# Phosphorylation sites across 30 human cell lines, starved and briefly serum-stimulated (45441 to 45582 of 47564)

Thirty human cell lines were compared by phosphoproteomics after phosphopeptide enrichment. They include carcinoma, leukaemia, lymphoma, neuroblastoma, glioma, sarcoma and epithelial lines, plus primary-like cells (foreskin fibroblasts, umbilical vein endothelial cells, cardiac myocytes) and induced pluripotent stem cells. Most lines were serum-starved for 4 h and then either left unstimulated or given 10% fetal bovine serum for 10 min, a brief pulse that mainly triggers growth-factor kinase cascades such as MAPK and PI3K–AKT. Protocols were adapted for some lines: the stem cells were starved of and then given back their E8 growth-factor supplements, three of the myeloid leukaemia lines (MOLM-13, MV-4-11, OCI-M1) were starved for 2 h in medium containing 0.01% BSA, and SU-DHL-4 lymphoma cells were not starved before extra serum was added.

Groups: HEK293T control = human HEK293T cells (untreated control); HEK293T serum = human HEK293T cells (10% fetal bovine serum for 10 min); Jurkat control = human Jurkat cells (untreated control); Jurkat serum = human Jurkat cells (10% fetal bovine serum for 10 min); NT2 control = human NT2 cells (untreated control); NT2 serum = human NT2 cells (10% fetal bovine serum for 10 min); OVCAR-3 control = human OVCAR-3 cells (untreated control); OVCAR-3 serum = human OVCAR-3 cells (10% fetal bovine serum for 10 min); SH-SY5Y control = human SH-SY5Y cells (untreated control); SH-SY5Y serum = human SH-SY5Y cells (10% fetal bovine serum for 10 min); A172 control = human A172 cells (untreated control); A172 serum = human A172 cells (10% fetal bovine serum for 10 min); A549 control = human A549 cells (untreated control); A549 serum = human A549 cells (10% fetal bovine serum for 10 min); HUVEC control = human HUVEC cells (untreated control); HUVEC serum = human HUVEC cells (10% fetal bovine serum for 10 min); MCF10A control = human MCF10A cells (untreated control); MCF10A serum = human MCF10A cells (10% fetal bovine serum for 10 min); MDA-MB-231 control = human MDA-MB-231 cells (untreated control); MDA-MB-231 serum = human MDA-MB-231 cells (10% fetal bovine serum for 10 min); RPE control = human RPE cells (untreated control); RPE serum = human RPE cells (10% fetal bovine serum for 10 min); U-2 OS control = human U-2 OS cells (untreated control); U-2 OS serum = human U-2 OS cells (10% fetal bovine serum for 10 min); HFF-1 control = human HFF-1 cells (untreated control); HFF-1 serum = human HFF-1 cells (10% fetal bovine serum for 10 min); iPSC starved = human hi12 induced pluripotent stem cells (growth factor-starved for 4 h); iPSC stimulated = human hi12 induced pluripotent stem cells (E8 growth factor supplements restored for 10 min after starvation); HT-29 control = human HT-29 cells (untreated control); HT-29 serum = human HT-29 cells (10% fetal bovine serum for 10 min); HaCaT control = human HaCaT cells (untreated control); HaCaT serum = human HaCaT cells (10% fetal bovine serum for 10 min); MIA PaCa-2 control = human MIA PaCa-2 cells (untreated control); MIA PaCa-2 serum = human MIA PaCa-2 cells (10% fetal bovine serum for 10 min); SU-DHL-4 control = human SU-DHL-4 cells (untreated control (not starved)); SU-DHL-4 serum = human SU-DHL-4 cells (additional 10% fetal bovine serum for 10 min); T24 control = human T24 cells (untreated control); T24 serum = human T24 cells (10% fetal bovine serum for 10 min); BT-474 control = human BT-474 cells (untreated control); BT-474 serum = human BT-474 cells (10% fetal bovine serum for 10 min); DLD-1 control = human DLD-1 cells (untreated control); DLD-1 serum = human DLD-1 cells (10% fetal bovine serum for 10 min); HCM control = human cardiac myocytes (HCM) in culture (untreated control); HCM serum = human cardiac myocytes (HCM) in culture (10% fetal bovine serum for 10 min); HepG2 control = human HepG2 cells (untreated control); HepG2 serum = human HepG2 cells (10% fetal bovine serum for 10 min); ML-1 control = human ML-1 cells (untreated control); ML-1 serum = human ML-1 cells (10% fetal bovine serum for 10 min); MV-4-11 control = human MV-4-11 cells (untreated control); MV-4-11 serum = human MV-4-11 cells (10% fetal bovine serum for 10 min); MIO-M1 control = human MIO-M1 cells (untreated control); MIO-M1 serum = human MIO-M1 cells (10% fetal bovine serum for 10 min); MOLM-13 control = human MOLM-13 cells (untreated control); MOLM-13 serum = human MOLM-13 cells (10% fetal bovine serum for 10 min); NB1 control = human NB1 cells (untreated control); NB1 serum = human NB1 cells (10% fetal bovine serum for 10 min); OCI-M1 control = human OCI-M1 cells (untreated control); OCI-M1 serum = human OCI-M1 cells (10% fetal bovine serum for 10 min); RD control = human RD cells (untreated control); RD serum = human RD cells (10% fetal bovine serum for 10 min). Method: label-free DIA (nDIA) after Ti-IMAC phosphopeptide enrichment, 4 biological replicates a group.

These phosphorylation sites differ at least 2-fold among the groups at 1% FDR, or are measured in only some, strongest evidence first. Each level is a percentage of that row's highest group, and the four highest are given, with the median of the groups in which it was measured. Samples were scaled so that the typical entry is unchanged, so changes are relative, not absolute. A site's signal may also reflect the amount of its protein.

Gene,Site,Protein id,Protein,Levels
FRY,S2350,Q5TBA9,Protein furry homolog,"MV-4-11 control (100), HT-29 serum (64), MV-4-11 serum (37), HT-29 control (18)"
NUDCD1,S343,Q96RS6,NudC domain-containing protein 1,"OCI-M1 serum (100), MOLM-13 serum (85), OCI-M1 control (77), MOLM-13 control (63), median of 6 (63)"
DDHD2,S178,O94830,Triacylglycerol hydrolase DDHD2,"U-2 OS control (100), A172 control (30), U-2 OS serum (12), A172 serum (10)"
SRP68,S566,Q9UHB9,Signal recognition particle subunit SRP68,"MOLM-13 control (100), OCI-M1 serum (35), OCI-M1 control (34), MOLM-13 serum (11)"
DENND4A,S754,Q7Z401,C-myc promoter-binding protein,"SU-DHL-4 serum (100), SU-DHL-4 control (96), MV-4-11 serum (35), MV-4-11 control (30), median of 6 (30)"
NUP214,T1178,P35658,Nuclear pore complex protein Nup214,"iPSC stimulated (100), T24 control (59), iPSC starved (35), RD control (30), median of 6 (30)"
FLNA,S1899,P21333,Filamin-A,"HFF-1 control (100), HFF-1 serum (97), HUVEC serum (65), HUVEC control (62), median of 16 (44)"
PGRMC2,S152,O15173,Membrane-associated progesterone receptor component 2,"MIO-M1 control (100), MIO-M1 serum (10)"
IL16,S1001,Q14005,Pro-interleukin-16,"SU-DHL-4 control (100), MV-4-11 control (91), MV-4-11 serum (84), SU-DHL-4 serum (70), median of 6 (70)"
MYBL2,S607,P10244,Myb-related protein B,"HEK293T control (100), HEK293T serum (11)"
VAT1,T220,Q99536,Synaptic vesicle membrane protein VAT-1 homolog,"MIA PaCa-2 control (100), MIA PaCa-2 serum (11)"
SHROOM1,S363,Q2M3G4,Protein Shroom1,"OCI-M1 control (100), OCI-M1 serum (16)"
ZNRF3,S627,Q9ULT6,E3 ubiquitin-protein ligase ZNRF3,"HepG2 control (100), iPSC stimulated (88), SH-SY5Y serum (81), iPSC starved (76), median of 10 (43)"
YTHDF3,S230,Q7Z739,YTH domain-containing family protein 3,"OVCAR-3 control (100), OVCAR-3 serum (12)"
PLS3,S360,P13797,Plastin-3,"T24 control (100), HUVEC control (77), HUVEC serum (76), RPE control (66), median of 8 (53)"
SHISA3,Y141,A0PJX4,Protein shisa-3 homolog,"HCM control (100), T24 serum (98), HCM serum (59), MDA-MB-231 serum (35), median of 6 (35)"
PHYHIPL,S373,Q96FC7,Phytanoyl-CoA hydroxylase-interacting protein-like,"NB1 control (100), NB1 serum (55), SH-SY5Y serum (32), SH-SY5Y control (31), median of 6 (31)"
ATRX,S54,P46100,Transcriptional regulator ATRX,"SH-SY5Y control (100), SH-SY5Y serum (13)"
MAP7,T342,Q14244,Ensconsin,"iPSC starved (100), OVCAR-3 control (54), iPSC stimulated (48), HT-29 control (46), median of 10 (35)"
CGN,S180,Q9P2M7,Cingulin,"iPSC stimulated (100), iPSC starved (61), DLD-1 control (27), DLD-1 serum (20)"
BCL9,S904,O00512,B-cell CLL/lymphoma 9 protein,"MIA PaCa-2 control (100), MIA PaCa-2 serum (11)"
ERBB2,S893,P04626,Receptor tyrosine-protein kinase erbB-2,"HepG2 serum (100), HepG2 control (66), BT-474 control (36), BT-474 serum (16)"
SCNN1G,S637,P51170,Epithelial sodium channel subunit gamma,"MCF10A serum (100), MCF10A control (19)"
ANKS6,S742,Q68DC2,Ankyrin repeat and SAM domain-containing protein 6,"HFF-1 serum (100), HFF-1 control (13)"
DNAJC15,S13,Q9Y5T4,DnaJ homolog subfamily C member 15,"Jurkat serum (100), Jurkat control (10)"
TET3,S1383,O43151,Methylcytosine dioxygenase TET3,"NB1 control (100), SH-SY5Y control (96), OVCAR-3 control (44), SH-SY5Y serum (36), median of 6 (36)"
CHST13,S312,Q8NET6,Carbohydrate sulfotransferase 13,"NT2 control (100), HEK293T control (97), HEK293T serum (89), NT2 serum (86), median of 6 (86)"
WASHC2C,S663,Q9Y4E1,WASH complex subunit 2C,"MDA-MB-231 serum (100), MDA-MB-231 control (14)"
VEZF1,T517,Q14119,Vascular endothelial zinc finger 1,"MOLM-13 control (100), MOLM-13 serum (98), NB1 serum (46), NB1 control (42)"
MICAL2,S1321 and/or T1324,O94851,[F-actin]-monooxygenase MICAL2,"U-2 OS control (100), U-2 OS serum (48), HaCaT control (40), OVCAR-3 serum (18), median of 6 (18)"
MYPN,S818,Q86TC9,Myopalladin,"RD serum (100), RD control (97), MIA PaCa-2 control (42), MIA PaCa-2 serum (29)"
DMXL1,S1381,Q9Y485,DmX-like protein 1,"MIO-M1 serum (100), MIO-M1 control (11)"
EPRS1,S910,P07814,Bifunctional glutamate/proline--tRNA ligase,"SU-DHL-4 control (100), SU-DHL-4 serum (61), MOLM-13 control (18), MOLM-13 serum (17)"
TSKS,S288,Q9UJT2,Testis-specific serine kinase substrate,"MOLM-13 serum (100), MOLM-13 control (74), MV-4-11 serum (30), MV-4-11 control (23)"
ARID3B,S541,Q8IVW6,AT-rich interactive domain-containing protein 3B,"iPSC starved (100), iPSC stimulated (97), NT2 serum (35), NT2 control (34)"
NES,S1451,P48681,Nestin,"RD control (100), RD serum (11)"
CNBP,T172,P62633,CCHC-type zinc finger nucleic acid binding protein,"HT-29 control (100), HT-29 serum (17)"
HADHB,S262,P55084,"Trifunctional enzyme subunit beta, mitochondrial","MOLM-13 serum (100), ML-1 control (90), HepG2 control (76), HepG2 serum (62), median of 10 (56)"
RPS6KA4,Y538,O75676,Ribosomal protein S6 kinase alpha-4,"A172 serum (100), A172 control (97), MDA-MB-231 serum (58), MDA-MB-231 control (53), median of 6 (53)"
DOCK4,S1772,Q8N1I0,Dedicator of cytokinesis protein 4,"DLD-1 serum (100), DLD-1 control (80), HaCaT control (58), HaCaT serum (16)"
ATP13A1,S644,Q9HD20,Endoplasmic reticulum transmembrane helix translocase,"MV-4-11 control (100), MV-4-11 serum (97), MIO-M1 control (64), MIO-M1 serum (18)"
TARBP1,S1163,Q13395,tRNA (guanosine(18)-2'-O)-methyltransferase TARBP1,"MOLM-13 serum (100), MOLM-13 control (10)"
SMARCA2,S971,P51531,SWI/SNF-related matrix-associated actin-dependent regulator of chromatin subfamily A member 2,"iPSC stimulated (100), iPSC starved (12)"
UVRAG,T518,Q9P2Y5,UV radiation resistance-associated gene protein,"OCI-M1 control (100), OCI-M1 serum (88), MV-4-11 serum (56), SU-DHL-4 serum (55), median of 10 (43)"
VCP,T509,P55072,Transitional endoplasmic reticulum ATPase,"BT-474 control (100), NT2 control (91), DLD-1 control (75), MDA-MB-231 control (62), median of 10 (53)"
NCK1,S320,P16333,SH2/SH3 adapter protein NCK1,"SU-DHL-4 serum (100), SU-DHL-4 control (52), MOLM-13 serum (34), HFF-1 serum (31), median of 8 (27)"
KATNIP,T760,O60303,Katanin-interacting protein,"HEK293T serum (100), NT2 serum (95), MIO-M1 serum (67), HUVEC serum (66), median of 10 (52)"
TICRR,T1130,Q7Z2Z1,Treslin,"Jurkat control (100), Jurkat serum (11)"
SIM1,S695,P81133,Single-minded homolog 1,"OVCAR-3 serum (100), OVCAR-3 control (19)"
COLGALT1,T382,Q8NBJ5,Procollagen galactosyltransferase 1,"MV-4-11 serum (100), MV-4-11 control (97), DLD-1 serum (38), DLD-1 control (38)"
BCAR3,S93,O75815,Breast cancer anti-estrogen resistance protein 3,"MCF10A serum (100), MIO-M1 serum (89), RD serum (81), OVCAR-3 control (74), median of 14 (50)"
COL1A2,S375,P08123,Collagen alpha-2(I) chain,"HFF-1 control (100), HFF-1 serum (15)"
ZNF862,S433,O60290,Zinc finger protein 862,"SH-SY5Y serum (100), SH-SY5Y control (61), Jurkat serum (36), Jurkat control (35), median of 6 (35)"
NECAP1,S140,Q8NC96,Adaptin ear-binding coat-associated protein 1,"NT2 control (100), NT2 serum (76), SU-DHL-4 serum (72), SU-DHL-4 control (67), median of 8 (62)"
TPR,S1241,P12270,Nucleoprotein TPR,"MOLM-13 control (100), MOLM-13 serum (66), MV-4-11 serum (17), MV-4-11 control (11)"
ECT2,S365,Q9H8V3,Protein ECT2,"HFF-1 serum (100), T24 serum (78), T24 control (34), HFF-1 control (12)"
SALL3,S906,Q9BXA9,Sal-like protein 3,"NT2 control (100), NT2 serum (81), iPSC stimulated (32), iPSC starved (31)"
ZC3H4,T1210,Q9UPT8,Zinc finger CCCH domain-containing protein 4,"Jurkat control (100), OVCAR-3 serum (49), OVCAR-3 control (47), HEK293T control (43), median of 8 (24)"
ERAL1,S216,O75616,"GTPase Era, mitochondrial","MDA-MB-231 control (100), MDA-MB-231 serum (75), RD control (74), HEK293T control (67), median of 12 (47)"
TLE1,S201,Q04724,Transducin-like enhancer protein 1,"iPSC stimulated (100), iPSC starved (74), NT2 serum (69), HT-29 control (39), median of 10 (31)"
KCNK5,S371,O95279,Potassium channel subfamily K member 5,"MIA PaCa-2 control (100), MIA PaCa-2 serum (94), Jurkat control (93), Jurkat serum (28), median of 6 (28)"
NUP210,S1886,Q8TEM1,Nuclear pore membrane glycoprotein 210,"MOLM-13 control (100), MOLM-13 serum (22), SU-DHL-4 serum (18), SU-DHL-4 control (17)"
DOT1L,S1348,Q8TEK3,"Histone-lysine N-methyltransferase, H3 lysine-79 specific","MCF10A serum (100), A172 serum (35), A172 control (22), MCF10A control (13)"
STOML1,S28,Q9UBI4,Stomatin-like protein 1,"MIO-M1 serum (100), HCM control (36), HCM serum (31), MIO-M1 control (16)"
PRPF3,Y439,O43395,U4/U6 small nuclear ribonucleoprotein Prp3,"U-2 OS serum (100), iPSC stimulated (58), iPSC starved (36), U-2 OS control (20), median of 6 (20)"
TNS1,Y1544,Q9HBL0,Tensin-1,"HFF-1 serum (100), RPE serum (90), RPE control (60), HFF-1 control (52), median of 6 (52)"
SHD,T208,Q96IW2,SH2 domain-containing adapter protein D,"NB1 control (100), NB1 serum (63), SH-SY5Y serum (38), SH-SY5Y control (28)"
IFIT1,S473,P09914,Antiviral innate immune response effector IFIT1,"ML-1 control (100), ML-1 serum (77), RD control (37), RD serum (19)"
CEP170B,T1181,Q9Y4F5,Centrosomal protein of 170 kDa protein B,"MIO-M1 control (100), MIO-M1 serum (16)"
SEMA6A,Y852,Q9H2E6,Semaphorin-6A,"NT2 serum (100), iPSC stimulated (55), NT2 control (25), iPSC starved (18)"
GPRIN1,S53,Q7Z2K8,G protein-regulated inducer of neurite outgrowth 1,"SH-SY5Y control (100), NB1 control (78), SH-SY5Y serum (27), NB1 serum (21)"
DNAJB13,T181,P59910,DnaJ homolog subfamily B member 13,"MCF10A control (100), MCF10A serum (72), HUVEC serum (27), HUVEC control (13)"
FUBP3,T163,Q96I24,Far upstream element-binding protein 3,"HUVEC control (100), HUVEC serum (12)"
LRCH1,S270,Q9Y2L9,Leucine-rich repeat and calponin homology domain-containing protein 1,"HT-29 control (100), HT-29 serum (85), NB1 control (70), DLD-1 serum (60), median of 6 (60)"
SYTL2,S460,Q9HCH5,Synaptotagmin-like protein 2,"DLD-1 serum (100), DLD-1 control (45), MCF10A serum (36), MCF10A control (14)"
SIPA1L3,S1547,O60292,Signal-induced proliferation-associated 1-like protein 3,"OVCAR-3 control (100), OVCAR-3 serum (78), T24 control (17), T24 serum (17)"
PUM1,S197,Q14671,Pumilio homolog 1,"SH-SY5Y control (100), HEK293T control (70), HEK293T serum (52), SH-SY5Y serum (51), median of 8 (41)"
TBKBP1,S521,A7MCY6,TANK-binding kinase 1-binding protein 1,"NT2 serum (100), NT2 control (14)"
TBC1D30,T833,Q9Y2I9,TBC1 domain family member 30,"HEK293T serum (100), MCF10A control (97), HEK293T control (92), MDA-MB-231 control (89), median of 8 (53)"
ZNF296,S244,Q8WUU4,Zinc finger protein 296,"MOLM-13 serum (100), MOLM-13 control (85), MV-4-11 control (44), MV-4-11 serum (10)"
FOXM1,S489,Q08050,Forkhead box protein M1,"U-2 OS serum (100), Jurkat control (48), Jurkat serum (24), U-2 OS control (19), median of 6 (19)"
NAP1L4,S54,Q99733,Nucleosome assembly protein 1-like 4,"T24 control (100), T24 serum (95), HT-29 control (51), iPSC stimulated (46), median of 6 (46)"
AHI1,S960,Q8N157,Jouberin,"HEK293T control (100), BT-474 control (72), HCM control (70), HEK293T serum (65), median of 14 (21)"
CDCA4,S161,Q9BXL8,Cell division cycle-associated protein 4,"Jurkat serum (100), Jurkat control (49), HEK293T control (39), iPSC starved (35), median of 8 (35)"
CNTROB,Y521,Q8N137,Centrobin,"U-2 OS control (100), U-2 OS serum (11)"
DGLUCY,S13,Q7Z3D6,"D-glutamate cyclase, mitochondrial","ML-1 control (100), ML-1 serum (89), HEK293T control (25), HEK293T serum (20)"
ZNF837,S348,Q96EG3,Zinc finger protein 837,"SU-DHL-4 control (100), SU-DHL-4 serum (12)"
PDIA3,S318,P30101,Protein disulfide-isomerase A3,"MOLM-13 serum (100), OCI-M1 serum (75), MOLM-13 control (75), OCI-M1 control (16)"
EHD4,S3,Q9H223,EH domain-containing protein 4,"ML-1 control (100), HUVEC serum (79), MIO-M1 serum (57), ML-1 serum (36), median of 10 (28)"
HNRNPH1,T282,P31943,Heterogeneous nuclear ribonucleoprotein H,"MV-4-11 control (100), ML-1 control (82), RD control (56), ML-1 serum (36), median of 6 (36)"
VAV1,T692,P15498,Proto-oncogene vav,"SU-DHL-4 control (100), SU-DHL-4 serum (39), MOLM-13 control (18), MOLM-13 serum (18)"
PAGE2,S9,Q7Z2X7,P antigen family member 2,"U-2 OS serum (100), U-2 OS control (28)"
MARK1,Y24,Q9P0L2,Serine/threonine-protein kinase MARK1,"NT2 serum (100), MCF10A control (99), NT2 control (94), SH-SY5Y control (91), median of 10 (32)"
PRUNE2,S1361,Q8WUY3,Protein prune homolog 2,"MIO-M1 control (100), MIO-M1 serum (13)"
KIRREL1,Y625,Q96J84,Kin of IRRE-like protein 1,"ML-1 serum (100), ML-1 control (12)"
PPFIA1,S448,Q13136,Liprin-alpha-1,"SU-DHL-4 control (100), SU-DHL-4 serum (37), HaCaT control (20), HaCaT serum (12)"
TPRN,S96,Q4KMQ1,Taperin,"HT-29 control (100), MIO-M1 serum (96), iPSC starved (93), HFF-1 control (88), median of 12 (25)"
GPRIN3,S96,Q6ZVF9,G protein-regulated inducer of neurite outgrowth 3,"A549 control (100), A549 serum (15)"
STRADA,S317,Q7RTN6,STE20-related kinase adapter protein alpha,"HFF-1 serum (100), HFF-1 control (21)"
WDR7,S1153,Q9Y4E6,WD repeat-containing protein 7,"Jurkat control (100), Jurkat serum (78), MV-4-11 control (36), MV-4-11 serum (34)"
DMD,S3613,P11532,Dystrophin,"A172 serum (100), A172 control (83), RD serum (45), RD control (35)"
KANK2,S580,Q63ZY3,KN motif and ankyrin repeat domain-containing protein 2,"SU-DHL-4 serum (100), SU-DHL-4 control (40), HCM serum (27), HCM control (11)"
TXNDC9,Y187,O14530,Thioredoxin domain-containing protein 9,"HT-29 serum (100), SH-SY5Y control (91), SH-SY5Y serum (89), HepG2 serum (83), median of 8 (69)"
MAP3K4,T1502,Q9Y6R4,Mitogen-activated protein kinase kinase kinase 4,"NB1 serum (100), NB1 control (11)"
CTNNA1,S366,P35221,Catenin alpha-1,"HaCaT serum (100), OVCAR-3 serum (92), OVCAR-3 control (84), HaCaT control (81), median of 8 (63)"
LARP1,T178,Q6PKG0,La-related protein 1,"OCI-M1 serum (100), OCI-M1 control (83), iPSC stimulated (52), iPSC starved (14)"
IREB2,S177,P48200,Iron-responsive element-binding protein 2,"OVCAR-3 serum (100), Jurkat control (54), MOLM-13 control (49), HT-29 serum (49), median of 14 (35)"
VIM,T449,P08670,Vimentin,"HCM control (100), HCM serum (98), MIO-M1 serum (74), MIO-M1 control (69), median of 6 (69)"
FLNB,S440,O75369,Filamin-B,"HUVEC control (100), MV-4-11 serum (41), HUVEC serum (36), MV-4-11 control (20)"
TSPAN13,S143,O95857,Tetraspanin-13,"SU-DHL-4 control (100), HT-29 control (67), SU-DHL-4 serum (53), HaCaT control (41), median of 6 (41)"
EIF4E,Y197,P06730,Eukaryotic translation initiation factor 4E,"iPSC stimulated (100), iPSC starved (14)"
ZNF185,S468,O15231,Zinc finger protein 185,"MDA-MB-231 serum (100), MCF10A control (79), U-2 OS serum (71), MDA-MB-231 control (58), median of 12 (34)"
MAST4,S2460,O15021,Microtubule-associated serine/threonine-protein kinase 4,"HCM control (100), RPE serum (88), HT-29 serum (70), HCM serum (42), median of 8 (39)"
DLD,T79,P09622,"Dihydrolipoyl dehydrogenase, mitochondrial","SH-SY5Y serum (100), SH-SY5Y control (12)"
EPB41L1,Y796,Q9H4G0,Band 4.1-like protein 1,"HT-29 control (100), HT-29 serum (70), A549 control (56), MCF10A control (46), median of 6 (46)"
ZCCHC2,S791,Q9C0B9,Zinc finger CCHC domain-containing protein 2,"HepG2 serum (100), BT-474 serum (49), HepG2 control (25), BT-474 control (16)"
LRRK1,T1287,Q38SD2,Leucine-rich repeat serine/threonine-protein kinase 1,"HCM control (100), HCM serum (95), SU-DHL-4 serum (39), MDA-MB-231 control (21), median of 6 (21)"
RGSL1,S692,A5PLK6,Regulator of G-protein signaling protein-like,"RPE control (100), HFF-1 serum (89), RPE serum (85), MCF10A control (80), median of 12 (58)"
KMT2B,S2155,Q9UMN6,Histone-lysine N-methyltransferase 2B,"DLD-1 serum (100), DLD-1 control (14)"
MYO18B,S2377,Q8IUG5,Unconventional myosin-XVIIIb,"U-2 OS control (100), U-2 OS serum (74), OCI-M1 control (62), OCI-M1 serum (53), median of 6 (53)"
GSTO1,S121,P78417,Glutathione S-transferase omega-1,"HFF-1 control (100), HFF-1 serum (54), RPE control (42), HCM serum (30), median of 10 (20)"
N4BP3,T151,O15049,NEDD4-binding protein 3,"NT2 control (100), NT2 serum (81), BT-474 control (80), MCF10A serum (76), median of 8 (15)"
FRMD4A,Y959,Q9P2Q2,FERM domain-containing protein 4A,"MDA-MB-231 serum (100), MDA-MB-231 control (11)"
RAD21,T461,O60216,Double-strand-break repair protein rad21 homolog,"BT-474 control (100), BT-474 serum (90), SH-SY5Y serum (22), SH-SY5Y control (21)"
MYO1G,S474,B0I1T2,Unconventional myosin-Ig,"MV-4-11 serum (100), MV-4-11 control (18)"
SON,S287,P18583,Protein SON,"RD serum (100), MDA-MB-231 control (93), RD control (73), MDA-MB-231 serum (15)"
SYNJ2BP,Y43,P57105,Synaptojanin-2-binding protein,"HepG2 serum (100), OVCAR-3 serum (55), HepG2 control (13), OVCAR-3 control (12)"
IRAK3,S154,Q9Y616,Interleukin-1 receptor-associated kinase 3,"MOLM-13 serum (100), MOLM-13 control (96), MV-4-11 control (41), MV-4-11 serum (35)"
FANCM,S1276,Q8IYD8,Fanconi anemia group M protein,"ML-1 control (100), ML-1 serum (13)"
LIG3,S216,P49916,DNA ligase 3,"HT-29 control (100), HT-29 serum (77), Jurkat serum (42), HepG2 control (34), median of 6 (34)"
NUAK1,T414,O60285,NUAK family SNF1-like kinase 1,"HFF-1 control (100), HFF-1 serum (12)"
PDPK2P,T327,Q6A1A2,Putative 3-phosphoinositide-dependent protein kinase 2,"OCI-M1 serum (100), BT-474 serum (71), MOLM-13 serum (68), OCI-M1 control (58), median of 8 (56)"
WBP11,S138,Q9Y2W2,WW domain-binding protein 11,"U-2 OS control (100), U-2 OS serum (12)"
SENP3,T107,Q9H4L4,Sentrin-specific protease 3,"NB1 control (100), NB1 serum (13)"
ADD2,T5,P35612,Beta-adducin,"NB1 serum (100), NB1 control (10)"
SCEL,T443,O95171,Sciellin,"OVCAR-3 serum (100), OVCAR-3 control (74), DLD-1 serum (27), DLD-1 control (11)"
AMOTL2,S537,Q9Y2J4,Angiomotin-like protein 2,"T24 control (100), T24 serum (65), OVCAR-3 control (29), OVCAR-3 serum (20)"
ENTPD4,S597,Q9Y227,Ectonucleoside triphosphate diphosphohydrolase 4,"MCF10A serum (100), MCF10A control (92), ML-1 control (50), SU-DHL-4 control (48), median of 6 (48)"
NLGN4Y,S731,Q8NFZ3,"Neuroligin-4, Y-linked","iPSC starved (100), iPSC stimulated (74), NT2 serum (39), NT2 control (10)"
HEXIM2,S39,Q96MH2,Protein HEXIM2,"HepG2 control (100), MIA PaCa-2 serum (55), MDA-MB-231 control (47), RD control (38), median of 12 (26)"
EMC3,T145,Q9P0I2,ER membrane protein complex subunit 3,"OCI-M1 control (100), OCI-M1 serum (11)"
TRDMT1,T324,O14717,tRNA (cytosine(38)-C(5))-methyltransferase,"Jurkat control (100), Jurkat serum (12)"